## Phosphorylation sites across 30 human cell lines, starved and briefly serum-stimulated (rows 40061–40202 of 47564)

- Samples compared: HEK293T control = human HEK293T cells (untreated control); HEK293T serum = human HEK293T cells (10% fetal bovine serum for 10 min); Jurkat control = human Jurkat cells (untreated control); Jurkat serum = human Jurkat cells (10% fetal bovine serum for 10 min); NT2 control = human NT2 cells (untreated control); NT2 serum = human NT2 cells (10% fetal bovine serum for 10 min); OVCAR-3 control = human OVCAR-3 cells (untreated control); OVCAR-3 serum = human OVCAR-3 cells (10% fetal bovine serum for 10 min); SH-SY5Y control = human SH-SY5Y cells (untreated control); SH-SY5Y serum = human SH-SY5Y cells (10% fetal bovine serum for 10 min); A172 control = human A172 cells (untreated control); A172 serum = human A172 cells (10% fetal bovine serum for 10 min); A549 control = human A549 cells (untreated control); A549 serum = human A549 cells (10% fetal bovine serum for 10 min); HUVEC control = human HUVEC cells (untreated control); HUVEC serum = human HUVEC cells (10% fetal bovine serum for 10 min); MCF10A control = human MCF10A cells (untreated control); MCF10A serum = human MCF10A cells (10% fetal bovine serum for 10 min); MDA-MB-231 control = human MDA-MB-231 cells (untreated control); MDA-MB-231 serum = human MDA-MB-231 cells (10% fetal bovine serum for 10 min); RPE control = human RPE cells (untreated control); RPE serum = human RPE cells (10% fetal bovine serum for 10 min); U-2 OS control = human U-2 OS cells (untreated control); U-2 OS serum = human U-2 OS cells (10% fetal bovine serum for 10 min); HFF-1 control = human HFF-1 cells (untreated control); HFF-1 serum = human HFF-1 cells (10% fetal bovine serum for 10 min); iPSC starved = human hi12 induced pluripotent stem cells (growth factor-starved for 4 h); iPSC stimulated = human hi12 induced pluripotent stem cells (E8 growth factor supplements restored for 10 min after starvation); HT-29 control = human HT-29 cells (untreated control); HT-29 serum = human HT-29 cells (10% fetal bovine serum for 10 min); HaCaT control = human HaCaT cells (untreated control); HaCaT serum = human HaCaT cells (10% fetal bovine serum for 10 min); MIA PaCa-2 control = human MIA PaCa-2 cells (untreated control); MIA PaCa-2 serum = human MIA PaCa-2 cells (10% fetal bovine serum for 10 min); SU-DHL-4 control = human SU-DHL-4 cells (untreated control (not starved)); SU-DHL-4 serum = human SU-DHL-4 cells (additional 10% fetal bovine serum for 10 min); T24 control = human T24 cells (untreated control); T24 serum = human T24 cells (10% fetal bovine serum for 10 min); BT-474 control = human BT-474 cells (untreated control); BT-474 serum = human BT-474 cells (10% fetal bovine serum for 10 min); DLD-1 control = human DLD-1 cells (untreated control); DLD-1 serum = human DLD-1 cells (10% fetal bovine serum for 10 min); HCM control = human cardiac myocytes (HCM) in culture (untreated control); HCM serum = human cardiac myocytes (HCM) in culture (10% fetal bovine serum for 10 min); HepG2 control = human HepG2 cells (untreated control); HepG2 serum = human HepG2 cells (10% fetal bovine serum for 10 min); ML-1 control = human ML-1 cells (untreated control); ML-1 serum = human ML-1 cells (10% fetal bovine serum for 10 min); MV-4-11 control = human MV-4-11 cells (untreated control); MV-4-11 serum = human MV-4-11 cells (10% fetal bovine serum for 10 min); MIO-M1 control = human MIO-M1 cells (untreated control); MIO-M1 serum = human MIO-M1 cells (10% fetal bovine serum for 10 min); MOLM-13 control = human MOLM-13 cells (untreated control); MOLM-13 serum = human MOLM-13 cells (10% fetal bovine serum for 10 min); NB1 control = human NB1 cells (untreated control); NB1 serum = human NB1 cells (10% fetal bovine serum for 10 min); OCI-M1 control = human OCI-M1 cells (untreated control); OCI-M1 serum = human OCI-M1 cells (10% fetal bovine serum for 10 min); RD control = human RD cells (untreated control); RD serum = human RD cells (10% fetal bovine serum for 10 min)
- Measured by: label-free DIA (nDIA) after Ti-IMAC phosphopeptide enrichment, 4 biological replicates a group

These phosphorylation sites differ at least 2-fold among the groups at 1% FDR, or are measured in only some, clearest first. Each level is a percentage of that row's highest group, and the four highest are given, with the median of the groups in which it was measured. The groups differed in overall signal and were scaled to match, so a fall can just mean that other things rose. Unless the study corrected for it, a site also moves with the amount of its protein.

| gene | site | protein id | levels |
| --- | --- | --- | --- |
| RANBP2 | S1035 | P49792 | A549 control (100), A549 serum (4) |
| MLLT10 | S413 | P55197 | U-2 OS serum (100), U-2 OS control (3) |
| MYO18B | S114 | Q8IUG5 | U-2 OS control (100), U-2 OS serum (39), OCI-M1 control (11), OCI-M1 serum (9) |
| LOC730098 | S74 | B7Z3J9 | U-2 OS control (100), OVCAR-3 control (73), U-2 OS serum (59), T24 control (42), median of 10 (24) |
| MAP2K3 | T39 | P46734 | SU-DHL-4 control (100), OCI-M1 control (83), OCI-M1 serum (71), SU-DHL-4 serum (69), median of 8 (59) |
| FAM110C | S121 | Q1W6H9 | HT-29 control (100), BT-474 serum (92), HaCaT control (52), HaCaT serum (46), median of 16 (32) |
| ITGB4 | T1524 | P16144 | MCF10A control (100), MCF10A serum (65), HT-29 serum (44), HT-29 control (20), median of 6 (20) |
| PHIP | S1559 | Q8WWQ0 | iPSC stimulated (100), iPSC starved (63), Jurkat serum (60), Jurkat control (53), median of 10 (40) |
| MTFR1 | S115 | Q15390 | OVCAR-3 control (100), SH-SY5Y control (66), OVCAR-3 serum (50), BT-474 control (47), median of 10 (27) |
| RPL27 | S34 | P61353 | MOLM-13 serum (100), MOLM-13 control (72), HEK293T serum (60), MV-4-11 control (50), median of 10 (28) |
| TCEA3 | S145 | O75764 | HepG2 control (100), RD control (90), RD serum (84), HT-29 control (39), median of 10 (30) |
| ZC3H6 | S190 | P61129 | T24 control (100), T24 serum (59), MIO-M1 serum (51), HFF-1 serum (44), median of 10 (23) |
| IP6K1 | S174 | Q92551 | OCI-M1 serum (100), OCI-M1 control (5) |
| RUSC1 | S347 | Q9BVN2 | NB1 serum (100), NB1 control (23), SH-SY5Y serum (9), SH-SY5Y control (4) |
| NSD2 | S8 | O96028 | SH-SY5Y control (100), NT2 serum (68), NB1 serum (60), NB1 control (59), median of 16 (24) |
| JMJD1C | S1304 | Q15652 | RPE serum (100), RPE control (2) |
| SASS6 | S657 | Q6UVJ0 | OVCAR-3 serum (100), OVCAR-3 control (78), Jurkat serum (42), Jurkat control (42), median of 6 (42) |
| PRR33 | S67 | A8MZF0 | HaCaT control (100), HaCaT serum (39), OCI-M1 control (34), OCI-M1 serum (19), median of 6 (19) |
| HPS4 | S313 | Q9NQG7 | U-2 OS serum (100), Jurkat serum (29), U-2 OS control (10), Jurkat control (9), median of 6 (9) |
| PEAK1 | S1214 | Q9H792 | RPE control (100), OVCAR-3 control (67), OVCAR-3 serum (22), RPE serum (4) |
| FAM53B | S212 | Q14153 | OCI-M1 control (100), OCI-M1 serum (87), MV-4-11 control (59), MV-4-11 serum (5) |
| MADD | S864 | Q8WXG6 | iPSC starved (100), NT2 serum (89), T24 serum (35), NT2 control (17), median of 6 (17) |
| TBC1D1 | S69 | Q86TI0 | OVCAR-3 serum (100), SU-DHL-4 control (73), OVCAR-3 control (63), Jurkat control (60), median of 8 (58) |
| FLVCR1 | S95 | Q9Y5Y0 | NB1 control (100), iPSC starved (34), iPSC stimulated (32), SH-SY5Y control (18), median of 6 (18) |
| SRGAP1 | S816 | Q7Z6B7 | T24 serum (100), MIA PaCa-2 control (91), T24 control (56), MIA PaCa-2 serum (49), median of 8 (37) |
| ZBTB14 | S222 | O43829 | SU-DHL-4 serum (100), SH-SY5Y serum (54), SU-DHL-4 control (45), U-2 OS serum (33), median of 8 (28) |
| PTPRU | S833 | Q92729 | ML-1 control (100), ML-1 serum (60), HEK293T serum (17), HEK293T control (10) |
| BRD8 | S610 | Q9H0E9 | MV-4-11 control (100), MV-4-11 serum (69), NT2 serum (49), MIA PaCa-2 serum (49), median of 18 (21) |
| CENPF | S773 | P49454 | HEK293T serum (100), NT2 control (75), SH-SY5Y control (60), NT2 serum (50), median of 12 (39) |
| BRCA2 | S70 | P51587 | Jurkat control (100), MDA-MB-231 serum (27), MOLM-13 serum (18), Jurkat serum (9), median of 6 (9) |
| EFNB1 | T284 | P98172 | NT2 serum (100), NT2 control (99), U-2 OS serum (36), HaCaT control (32), median of 8 (23) |
| LINGO2 | S576 | Q7L985 | NB1 serum (100), NB1 control (82), SH-SY5Y control (24), SH-SY5Y serum (18) |
| SHANK1 | S1411 | Q9Y566 | MOLM-13 control (100), MOLM-13 serum (78), MDA-MB-231 control (65), NB1 control (53), median of 8 (41) |
| NCOR1 | S834 | O75376 | Jurkat control (100), Jurkat serum (5) |
| LSR | Y406 | Q86X29 | DLD-1 control (100), DLD-1 serum (90), BT-474 control (69), BT-474 serum (50), median of 12 (42) |
| MYCT1 | T219 | Q8N699 | HUVEC serum (100), HUVEC control (95), HCM control (28), HCM serum (18) |
| SVIL | S296 | O95425 | HCM control (100), HCM serum (42), HFF-1 control (39), HFF-1 serum (15), median of 6 (15) |
| ANLN | S281 | Q9NQW6 | MIO-M1 serum (100), MIO-M1 control (48), T24 serum (35), T24 control (28), median of 8 (26) |
| PCDHGA9 | S784 | Q9Y5G4 | RPE control (100), RPE serum (55), RD serum (12), RD control (12) |
| SPEN | S1575 | Q96T58 | T24 control (100), HepG2 serum (64), HepG2 control (52), T24 serum (7) |
| DCUN1D1 | S55 | Q96GG9 | U-2 OS serum (100), OVCAR-3 control (74), ML-1 control (73), OVCAR-3 serum (73), median of 8 (61) |
| CEP170B | T1067 | Q9Y4F5 | DLD-1 serum (100), DLD-1 control (55), OVCAR-3 serum (43), HaCaT serum (40), median of 12 (17) |
| TSPYL2 | S18 | Q9H2G4 | T24 serum (100), T24 control (4) |
| WAC | S64 | Q9BTA9 | HEK293T control (100), NT2 control (93), SH-SY5Y control (76), Jurkat control (67), median of 12 (35) |
| SH3PXD2B | T553 | A1X283 | HCM control (100), ML-1 control (80), MIO-M1 control (77), HCM serum (50), median of 18 (25) |
| SHANK3 | S770 | Q9BYB0 | HUVEC serum (100), HUVEC control (96), NB1 serum (18), NB1 control (17) |
| TMPO | T677 | P42166 | SU-DHL-4 serum (100), SU-DHL-4 control (92), MOLM-13 serum (9), MOLM-13 control (5) |
| BNIP1 | S181 | Q12981 | Jurkat control (100), HEK293T serum (67), BT-474 control (65), T24 control (61), median of 28 (30) |
| SH2D3C | S339 | Q8N5H7 | NB1 control (100), SU-DHL-4 control (100), SU-DHL-4 serum (72), HUVEC control (70), median of 8 (41) |
| IRX4 | S430 | P78413 | BT-474 control (100), BT-474 serum (86), HaCaT control (55), MCF10A control (19), median of 6 (19) |
| INTS6L | S617 | Q5JSJ4 | iPSC stimulated (100), OCI-M1 serum (98), OCI-M1 control (97), iPSC starved (8) |
| DDX47 | S298 | Q9H0S4 | MOLM-13 control (100), SU-DHL-4 control (91), MOLM-13 serum (56), NT2 control (55), median of 12 (40) |
| NFKBIE | S157 | O00221 | U-2 OS serum (100), HUVEC serum (67), MDA-MB-231 serum (55), HUVEC control (52), median of 12 (30) |
| CSF1R | Y699 | P07333 | MV-4-11 serum (100), MV-4-11 control (87), MOLM-13 serum (28), MOLM-13 control (16) |
| PGK1 | Y76 | P00558 | HCM control (100), HCM serum (87), ML-1 serum (73), HepG2 control (44), median of 6 (44) |
| TSC22D4 | S225 | Q9Y3Q8 | OCI-M1 serum (100), OVCAR-3 control (61), OCI-M1 control (47), ML-1 control (45), median of 26 (23) |
| BRCA2 | S1001 | P51587 | MOLM-13 serum (100), MOLM-13 control (3) |
| CADPS2 | S56 | Q86UW7 | HEK293T serum (100), HepG2 control (91), HUVEC control (67), HUVEC serum (57), median of 16 (21) |
| TPR | S2050 | P12270 | iPSC starved (100), iPSC stimulated (88), RD control (82), RD serum (71), median of 8 (55) |
| CALD1 | S219 | Q05682 | HFF-1 control (100), HFF-1 serum (85), iPSC starved (79), iPSC stimulated (52), median of 8 (41) |
| BRSK2 | S439 | Q8IWQ3 | A172 control (100), A172 serum (91), iPSC starved (79), iPSC stimulated (58), median of 10 (38) |
| HNRNPH3 | S338 | P31942 | Jurkat serum (100), MCF10A serum (85), Jurkat control (78), iPSC stimulated (54), median of 12 (25) |
| ARHGAP12 | T521 | Q8IWW6 | ML-1 serum (100), ML-1 control (27), MIO-M1 serum (16), MIO-M1 control (3) |
| C6orf132 | T671 | Q5T0Z8 | BT-474 serum (100), BT-474 control (96), OVCAR-3 control (56), DLD-1 control (55), median of 10 (41) |
| ANO1 | S221 | Q5XXA6 | HaCaT control (100), HaCaT serum (84), HT-29 serum (11), HT-29 control (10) |
| BSDC1 | S329 | Q9NW68 | OCI-M1 serum (100), OCI-M1 control (79), iPSC stimulated (26), MIA PaCa-2 control (20), median of 6 (20) |
| SHC3 | S482 | Q92529 | RPE serum (100), NB1 control (63), NB1 serum (61), RPE control (4) |
| TUBGCP2 | S153 | Q9BSJ2 | RPE control (100), HT-29 control (86), SH-SY5Y control (52), RPE serum (46), median of 12 (21) |
| ELAVL2 | S27 | Q12926 | NB1 control (100), NB1 serum (89), RD serum (26), MCF10A control (25), median of 6 (25) |
| TKT | S190 | P29401 | RPE control (100), RPE serum (68), A549 control (6), A549 serum (6) |
| PEA15 | S61 | Q15121 | A172 serum (100), A172 control (71), HUVEC serum (65), T24 control (65), median of 22 (25) |
| PRKCI | Y419 | P41743 | NT2 serum (100), HUVEC control (86), HUVEC serum (77), NT2 control (33), median of 6 (33) |
| CRACD | T559 | Q6ZU35 | SH-SY5Y control (100), SH-SY5Y serum (84), NB1 control (20), NB1 serum (15) |
| CEP95 | S453 | Q96GE4 | HepG2 serum (100), HepG2 control (85), SU-DHL-4 serum (60), SU-DHL-4 control (57), median of 6 (57) |
| GARS1 | S35 | P41250 | HT-29 control (100), HT-29 serum (4) |
| ICE1 | S1331 | Q9Y2F5 | Jurkat control (100), U-2 OS control (73), Jurkat serum (30), U-2 OS serum (3) |
| EIF4G3 | S1165 | O43432 | HT-29 serum (100), HFF-1 control (72), HT-29 control (71), HFF-1 serum (52), median of 6 (52) |
| ADAM15 | S762 | Q13444 | BT-474 control (100), MDA-MB-231 control (12), HaCaT control (12), HaCaT serum (8), median of 6 (8) |
| ARHGAP19 | S339 | Q14CB8 | MV-4-11 control (100), MV-4-11 serum (85), Jurkat serum (42), MOLM-13 control (29), median of 6 (29) |
| LMF1 | T20 | Q96S06 | ML-1 serum (100), OCI-M1 serum (19), MV-4-11 serum (16), MV-4-11 control (11), median of 6 (11) |
| IRF8 | S89 | Q02556 | SU-DHL-4 serum (100), SU-DHL-4 control (62), MV-4-11 serum (9), MV-4-11 control (5) |
| XPO1 | S183 | O14980 | MIO-M1 serum (100), A172 control (94), A172 serum (75), U-2 OS serum (74), median of 14 (63) |
| ANLN | S688 | Q9NQW6 | T24 control (100), T24 serum (18), OVCAR-3 control (10), OVCAR-3 serum (4) |
| PPFIA2 | S72 | O75334 | NB1 serum (100), NB1 control (44), MIO-M1 control (13), RPE serum (10), median of 6 (10) |
| CRTC3 | S375 | Q6UUV7 | T24 control (100), T24 serum (4) |
| CYB5B | S110 | O43169 | HaCaT control (100), DLD-1 serum (92), DLD-1 control (71), MIA PaCa-2 serum (51), median of 14 (22) |
| HSP90B1 | T504 | P14625 | ML-1 control (100), ML-1 serum (86), RD control (42), RD serum (24), median of 6 (24) |
| IGDCC4 | S1244 | Q8TDY8 | HFF-1 serum (100), RD control (13), RD serum (9), HFF-1 control (7) |
| LMTK2 | S559 | Q8IWU2 | HepG2 control (100), BT-474 serum (80), BT-474 control (65), HepG2 serum (6) |
| SIM2 | S471 | Q14190 | RPE serum (100), T24 serum (44), RPE control (13), BT-474 serum (12), median of 6 (12) |
| NADK | S117 | O95544 | HepG2 control (100), MIA PaCa-2 control (86), MIA PaCa-2 serum (83), MOLM-13 control (54), median of 20 (33) |
| SPINDOC | S152 | Q9BUA3 | SU-DHL-4 serum (100), SU-DHL-4 control (3) |
| RGS14 | S260 | O43566 | SU-DHL-4 control (100), SU-DHL-4 serum (81), MV-4-11 serum (32), MV-4-11 control (16) |
| FAM83H | S8 | Q6ZRV2 | MCF10A control (100), MCF10A serum (45), A549 serum (17), A549 control (7) |
| AHNAK2 | S4155 | Q8IVF2 | HCM control (100), HCM serum (4) |
| MAML3 | S170 | Q96JK9 | SH-SY5Y control (100), SH-SY5Y serum (86), HUVEC control (32), HUVEC serum (20), median of 12 (13) |
| LSM14B | S317 | Q9BX40 | SH-SY5Y control (100), NT2 serum (74), SH-SY5Y serum (57), U-2 OS serum (54), median of 14 (37) |
| NFIB | S189 | O00712 | NB1 serum (100), NB1 control (85), MIA PaCa-2 control (33), MIA PaCa-2 serum (7) |
| H1-0 | S5 | P07305 | U-2 OS serum (100), HaCaT serum (95), U-2 OS control (86), HaCaT control (69), median of 6 (69) |
| CAVIN2 | T33 | O95810 | HUVEC control (100), HUVEC serum (72), A172 serum (32), A172 control (14), median of 8 (11) |
| PCNP | T79 | Q8WW12 | NT2 control (100), SH-SY5Y control (52), SH-SY5Y serum (51), NT2 serum (37), median of 6 (37) |
| CDCA2 | T923 | Q69YH5 | U-2 OS control (100), RD serum (79), RD control (77), U-2 OS serum (6) |
| PHAX | T296 | Q9H814 | OVCAR-3 control (100), OVCAR-3 serum (97), RD control (50), MIA PaCa-2 control (18), median of 6 (18) |
| TTBK2 | T431 | Q6IQ55 | NB1 serum (100), NB1 control (66), T24 control (20), T24 serum (11), median of 6 (11) |
| PAK1 | T415 | Q13153 | NT2 serum (100), HUVEC control (59), HUVEC serum (52), MIO-M1 serum (43), median of 12 (31) |
| KAT6B | S998 | Q8WYB5 | Jurkat serum (100), Jurkat control (32), HepG2 serum (14), HepG2 control (7) |
| ZNF696 | S176 | Q9H7X3 | OCI-M1 control (100), T24 control (85), MOLM-13 control (69), HT-29 control (63), median of 10 (36) |
| MAST2 | S81 | Q6P0Q8 | HCM control (100), BT-474 control (29), HCM serum (4), BT-474 serum (4) |
| ARHGAP28 | S654 | Q9P2N2 | HCM serum (100), HCM control (2) |
| SH3PXD2B | T829 | A1X283 | HCM control (100), HCM serum (85), ML-1 serum (55), U-2 OS control (43), median of 8 (36) |
| PCIF1 | S26 | Q9H4Z3 | T24 control (100), HT-29 control (88), HT-29 serum (69), T24 serum (60), median of 6 (60) |
| LIMCH1 | S589 | Q9UPQ0 | T24 control (100), A549 control (63), A549 serum (45), T24 serum (34), median of 6 (34) |
| NCOA5 | S96 | Q9HCD5 | MV-4-11 control (100), MV-4-11 serum (74), T24 serum (26), T24 control (10) |
| AKAP11 | S118 | Q9UKA4 | MIO-M1 control (100), RPE control (81), HCM control (70), MV-4-11 serum (70), median of 16 (37) |
| SEC16A | S775 | O15027 | BT-474 serum (100), HFF-1 serum (69), NB1 serum (40), A172 serum (33), median of 14 (21) |
| KIT | Y730 | P10721 | OCI-M1 serum (100), OCI-M1 control (59), DLD-1 control (17), DLD-1 serum (12) |
| UBQLN4 | S274 | Q9NRR5 | MCF10A serum (100), NB1 serum (92), NB1 control (65), T24 control (59), median of 12 (17) |
| RERE | T120 | Q9P2R6 | HT-29 control (100), HT-29 serum (80), HepG2 serum (58), SU-DHL-4 control (33), median of 12 (15) |
| RUSC1 | S809 | Q9BVN2 | OVCAR-3 serum (100), MOLM-13 control (17), OVCAR-3 control (10), MOLM-13 serum (3) |
| ERBB3 | T531 | P21860 | OVCAR-3 control (100), MCF10A serum (51), OVCAR-3 serum (43), MCF10A control (35), median of 8 (24) |
| MSX2 | S44 | P35548 | ML-1 control (100), ML-1 serum (93), BT-474 control (27), NB1 control (25), median of 6 (25) |
| CDK1 | S233 | P06493 | SU-DHL-4 control (100), OCI-M1 control (37), OCI-M1 serum (25), MOLM-13 serum (18), median of 10 (10) |
| SH3RF3 | S404 | Q8TEJ3 | RPE control (100), ML-1 serum (26), ML-1 control (21), OVCAR-3 serum (11), median of 6 (11) |
| AMOT | S855 | Q4VCS5 | HEK293T control (100), HEK293T serum (3) |
| CBX5 | S132 | P45973 | SU-DHL-4 serum (100), SU-DHL-4 control (96), MV-4-11 serum (80), BT-474 control (48), median of 14 (25) |
| MAVS | T163 | Q7Z434 | iPSC stimulated (100), iPSC starved (72), SH-SY5Y control (44), SH-SY5Y serum (30), median of 8 (24) |
| RBM26 | S518 | Q5T8P6 | SU-DHL-4 control (100), SU-DHL-4 serum (73), HaCaT control (56), MIA PaCa-2 serum (35), median of 6 (35) |
| HCN4 | T1075 | Q9Y3Q4 | NT2 control (100), NT2 serum (4) |
| CSDC2 | T141 | Q9Y534 | U-2 OS serum (100), MCF10A serum (27), RPE serum (26), A172 serum (22), median of 14 (10) |
| DOCK11 | T54 | Q5JSL3 | MIA PaCa-2 serum (100), MIA PaCa-2 control (64), A172 serum (10), A172 control (7) |
| RTP4 | S187 | Q96DX8 | OCI-M1 serum (100), OCI-M1 control (83), HaCaT control (74), HaCaT serum (5) |
| JMJD1C | S1989 | Q15652 | SU-DHL-4 serum (100), SU-DHL-4 control (81), NT2 control (63), Jurkat control (37), median of 10 (15) |
| AFTPH | S336 | Q6ULP2 | DLD-1 serum (100), DLD-1 control (95), HepG2 serum (11), HepG2 control (5) |
| TACC2 | S1822 | O95359 | HaCaT control (100), HaCaT serum (3) |
| IGF2BP1 | T528 | Q9NZI8 | NT2 control (100), HEK293T control (19), NT2 serum (17), HepG2 serum (9), median of 8 (8) |
| AP3M1 | T347 | Q9Y2T2 | MOLM-13 control (100), MOLM-13 serum (82), SU-DHL-4 control (48), SU-DHL-4 serum (27), median of 6 (27) |
| UBA6 | S19 | A0AVT1 | NB1 control (100), NB1 serum (5) |
| TIAM1 | S284 | Q13009 | HaCaT control (100), HaCaT serum (4) |
| MTSS1 | S318 | O43312 | MCF10A serum (100), MCF10A control (3) |
| TBC1D17 | S20 | Q9HA65 | MIO-M1 control (100), MIO-M1 serum (75), A172 control (27), A172 serum (26), median of 6 (26) |
| ARHGEF10 | T357 | O15013 | HUVEC serum (100), HUVEC control (4) |
| ALMS1 | Y1050 | Q8TCU4 | iPSC starved (100), OVCAR-3 control (42), iPSC stimulated (29), HaCaT serum (14), median of 10 (13) |